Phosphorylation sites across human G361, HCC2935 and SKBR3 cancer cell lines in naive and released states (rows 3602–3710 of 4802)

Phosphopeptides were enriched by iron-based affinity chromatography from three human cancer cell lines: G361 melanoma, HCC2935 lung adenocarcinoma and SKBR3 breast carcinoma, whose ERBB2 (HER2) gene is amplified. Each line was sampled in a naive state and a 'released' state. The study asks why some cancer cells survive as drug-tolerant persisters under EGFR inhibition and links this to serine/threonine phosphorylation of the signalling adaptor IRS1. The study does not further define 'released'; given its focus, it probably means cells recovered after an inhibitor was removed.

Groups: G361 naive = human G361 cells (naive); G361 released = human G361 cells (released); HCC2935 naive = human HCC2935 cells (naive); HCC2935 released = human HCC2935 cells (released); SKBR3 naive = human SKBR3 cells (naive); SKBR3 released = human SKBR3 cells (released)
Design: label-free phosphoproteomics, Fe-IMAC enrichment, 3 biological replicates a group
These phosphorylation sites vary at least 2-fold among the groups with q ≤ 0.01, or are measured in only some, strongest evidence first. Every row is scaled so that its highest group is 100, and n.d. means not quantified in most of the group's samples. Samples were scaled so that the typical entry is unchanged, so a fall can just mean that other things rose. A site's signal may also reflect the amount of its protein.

Gene	Residue	Protein id	G361 naive	G361 released	HCC2935 naive	HCC2935 released	SKBR3 naive	SKBR3 released
ABCC5	S505	O15440	43	51	n.d.	n.d.	72	100
MAP3K5	S1033	Q99683	n.d.	n.d.	79	100	26	23
CORO7	S21	P57737	71	66	98	100	n.d.	46
ARK2N	S69	Q96B23	100	n.d.	48	52	48	41
WDR20	S483	Q8TBZ3	53	35	89	100	46	52
FARP2	S876	O94887	60	37	51	100	n.d.	n.d.
NUP35	T308	Q8NFH5	88	100	39	35	55	69
SHANK2	S960	Q9UPX8	n.d.	n.d.	79	100	51	49
IQGAP1	S1170	P46940	93	72	40	n.d.	100	80
DDX47	S9	Q9H0S4	83	100	n.d.	32	81	n.d.
MYO9A	S1733	B2RTY4	46	51	83	100	65	62
C9orf78	S261	Q9NZ63	95	100	57	49	54	60
KRT8	S21	P05787	n.d.	n.d.	42	22	55	100
RNF11	S14	Q9Y3C5	45	41	57	58	n.d.	100
SRRM1	S463	Q8IYB3	82	100	46	36	78	67
NFKB1	S907	P19838	51	47	71	100	93	91
STON2	S281	Q8WXE9	44	n.d.	100	77	n.d.	n.d.
KDM2A	S28	Q9Y2K7	42	45	73	66	100	90
EPN3	S264	Q9H201	n.d.	n.d.	35	n.d.	87	100
TRIL	S798	Q7L0X0	n.d.	n.d.	n.d.	n.d.	37	100
GPKOW	T216	Q92917	n.d.	36	n.d.	72	100	n.d.
KRT8	S478	P05787	n.d.	n.d.	n.d.	38	100	n.d.
KSR1	S334	Q8IVT5	42	47	n.d.	n.d.	100	61
PEAK1	S1374	Q9H792	100	n.d.	42	n.d.	n.d.	n.d.
BAZ1B	S361	Q9UIG0	100	58	n.d.	26	n.d.	n.d.
CDC42EP4	S138	Q9H3Q1	79	100	46	53	93	80
CAMSAP1	S563	Q5T5Y3	100	71	n.d.	70	34	38
DNPH1	S128	O43598	n.d.	n.d.	n.d.	100	39	40
GIGYF2	S139	Q6Y7W6	n.d.	n.d.	60	100	33	55
DARS1	S249	P14868	83	64	77	100	42	51
RSRC2	S17	Q7L4I2	100	87	40	63	50	44
SLC16A7	S448	O60669	n.d.	33	96	100	n.d.	n.d.
RPS6KA1	S732	Q15418	100	89	n.d.	42	72	66
EDC3	S161	Q96F86	40	50	69	100	45	38
CDK16	S138	Q00536	48	39	n.d.	100	41	37
RBM39	S117	Q14498	100	73	42	39	81	99
NGDN	S143	Q8NEJ9	100	n.d.	n.d.	n.d.	n.d.	34
SCAF1	T989	Q9H7N4	82	100	43	36	n.d.	n.d.
MAP1B	S828	P46821	n.d.	33	81	100	n.d.	n.d.
PCM1	S69	Q15154	40	36	100	82	n.d.	37
JUN	S63	P05412	n.d.	n.d.	100	96	50	62
UBR1	T21	Q8IWV7	62	39	40	62	100	76
TACC2	S1562	O95359	n.d.	n.d.	n.d.	n.d.	100	50
TOP1	S10	P11387	50	57	39	n.d.	100	79
DENND1A	S523	Q8TEH3	100	94	94	n.d.	39	n.d.
RIF1	S1688	Q5UIP0	38	49	66	67	42	100
BASP1	S164	P80723	n.d.	n.d.	26	100	n.d.	23
MARK2	S619	Q7KZI7	35	n.d.	57	46	100	n.d.
FADD	S194	Q13158	100	92	40	40	39	n.d.
TJP2	S398 and/or S400	Q9UDY2	n.d.	n.d.	29	100	17	38
MAST4	S1779	O15021	44	39	62	100	n.d.	n.d.
TPD52L2	S161	O43399	n.d.	n.d.	53	37	94	100
DPYSL2	T514	Q16555	97	100	33	38	n.d.	n.d.
CDK12	S253	Q9NYV4	n.d.	54	42	34	100	89
NDRG1	S336	Q92597	n.d.	n.d.	n.d.	n.d.	100	52
LEMD2	S499	Q8NC56	47	53	89	100	95	77
RAPGEF6	S230	Q8TEU7	94	88	55	100	42	36
SYTL4	S221	Q96C24	90	100	n.d.	n.d.	35	42
ARID5B	S264	Q14865	45	44	83	100	53	42
RACGAP1	S203	Q9H0H5	54	47	100	87	82	100
KIDINS220	S882	Q9ULH0	n.d.	n.d.	47	49	90	100
SRRM2	S377	Q9UQ35	99	100	49	50	61	65
WIZ	S1017	O95785	83	100	71	37	65	75
SNTB1	S87	Q13884	65	36	n.d.	100	n.d.	n.d.
KIF16B	S662	Q96L93	53	35	42	48	100	81
MED14	S617	O60244	100	85	39	40	51	47
COL19A1	S81	Q14993	100	92	43	45	n.d.	n.d.
USP36	S952	Q9P275	38	41	n.d.	n.d.	63	100
NDC1	T414	Q9BTX1	n.d.	n.d.	45	n.d.	100	91
CHAMP1	S432	Q96JM3	43	50	34	34	68	100
RBM25	S683	P49756	n.d.	n.d.	56	40	100	96
CDC25C	S216	P30307	39	43	100	80	57	60
SRRM2	S2046	Q9UQ35	78	100	46	42	51	52
SSH2	S487	Q76I76	52	46	70	96	100	86
NUP93	S75	Q8N1F7	100	75	41	38	n.d.	35
RASEF	S719	Q8IZ41	n.d.	n.d.	100	99	70	46
SRSF2	S208	Q01130	92	100	44	52	45	53
SEC16A	S1305	O15027	62	79	93	100	64	39
LNPK	T213	Q9C0E8	n.d.	n.d.	100	96	49	49
PLEKHA7	S903	Q6IQ23	n.d.	n.d.	97	100	38	43
LIMA1	T57	Q9UHB6	n.d.	n.d.	n.d.	41	100	100
WIZ	S1127	O95785	35	n.d.	83	n.d.	100	92
IVL	S12	P07476	n.d.	n.d.	100	54	25	65
MGRN1	S524	O60291	100	n.d.	n.d.	n.d.	35	54
CARMIL1	S1324	Q5VZK9	n.d.	n.d.	48	96	100	97
BRD7	S289	Q9NPI1	n.d.	n.d.	35	n.d.	100	n.d.
ARHGEF11	S1480	O15085	81	100	50	48	45	50
ATP6V0A2	S695	Q9Y487	n.d.	100	n.d.	56	38	65
CCDC120	S280	Q96HB5	n.d.	n.d.	44	58	100	100
KIF4A	T799	O95239	n.d.	n.d.	100	82	43	53
MAST2	S74	Q6P0Q8	89	100	46	62	80	99
EXD2	S407	Q9NVH0	38	46	n.d.	71	71	100
NFATC2	S148	Q13469	n.d.	n.d.	100	31	n.d.	n.d.
CDK16/CDK17	S119	Q00536	100	84	47	64	62	61
ZFR	S1054	Q96KR1	51	38	75	69	100	66
CENPA	S17	P49450	78	100	96	80	38	42
ARHGEF17	S420	Q96PE2	47	44	n.d.	n.d.	100	n.d.
ANLN	S485	Q9NQW6	48	80	100	43	50	72
SRRM2	S2044	Q9UQ35	77	100	46	42	51	52
TRIP11	S1891	Q15643	47	n.d.	100	n.d.	44	41
GBF1	S1319	Q92538	64	62	100	n.d.	35	n.d.
SRRT	S74	Q9BXP5	92	100	43	45	71	70
KRT7	S83	P08729	n.d.	n.d.	44	66	79	100
CTPS1	S562	P17812	35	37	n.d.	50	72	100
CAMSAP1	S722	Q5T5Y3	100	95	71	n.d.	n.d.	35
UBA1	S4	P22314	40	35	46	42	91	100
ARHGAP29	S499	Q52LW3	n.d.	n.d.	n.d.	33	87	100
EPB41L1	S69	Q9H4G0	n.d.	n.d.	45	100	n.d.	n.d.
SEPTIN9	S22	Q9UHD8	n.d.	n.d.	36	44	100	91